**Amino acids, amines and purines in human EDTA plasma and serum before and after a week of aspirin**

Healthy adult volunteers took 500 mg acetylsalicylic acid (aspirin) each evening for seven days, and blood was drawn at baseline and after the last dose into two kinds of tube. EDTA tubes were centrifuged at once to give plasma; serum tubes were left to clot for 15 to 30 minutes, a step in which platelets are activated and can release or consume metabolites. Aspirin irreversibly acetylates cyclooxygenase-1 and so blocks platelet thromboxane formation. Amino acids, biogenic amines and related small molecules were quantified with a commercial targeted kit in positive-ion LC-MS/MS mode.

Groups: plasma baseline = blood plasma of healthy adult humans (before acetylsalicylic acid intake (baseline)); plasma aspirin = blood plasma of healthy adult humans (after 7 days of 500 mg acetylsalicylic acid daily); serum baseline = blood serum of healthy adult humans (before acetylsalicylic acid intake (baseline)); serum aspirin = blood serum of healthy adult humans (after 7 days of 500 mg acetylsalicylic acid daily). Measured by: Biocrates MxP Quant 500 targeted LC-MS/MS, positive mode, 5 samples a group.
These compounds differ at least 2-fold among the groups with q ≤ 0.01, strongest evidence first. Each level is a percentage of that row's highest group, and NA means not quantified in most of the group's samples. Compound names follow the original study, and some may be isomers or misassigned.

Hypoxanthine: plasma baseline = 16, plasma aspirin = 20, serum baseline = 86, serum aspirin = 100; Xanthine: plasma baseline = 38, plasma aspirin = 40, serum baseline = 87, serum aspirin = 100; Sarcosine: plasma baseline = 100, plasma aspirin = 93, serum baseline = 41, serum aspirin = 37; Aspartic acid: plasma baseline = 22, plasma aspirin = 100, serum baseline = 52, serum aspirin = 50; Serotonin: plasma baseline = 21, plasma aspirin = 100, serum baseline = 64, serum aspirin = 60; Glutamic acid: plasma baseline = 52, plasma aspirin = 100, serum baseline = 51, serum aspirin = 42.

Hypoxanthine is about fivefold and xanthine more than twofold higher in serum than in plasma at both time points, in line with purine breakdown during clotting, while sarcosine runs the other way. Serotonin, stored in platelet dense granules, is higher in baseline serum than in baseline plasma, and plasma serotonin, aspartate and glutamate are all higher after aspirin. Samples before and after the drug come from the same people, so each time point is paired within individuals.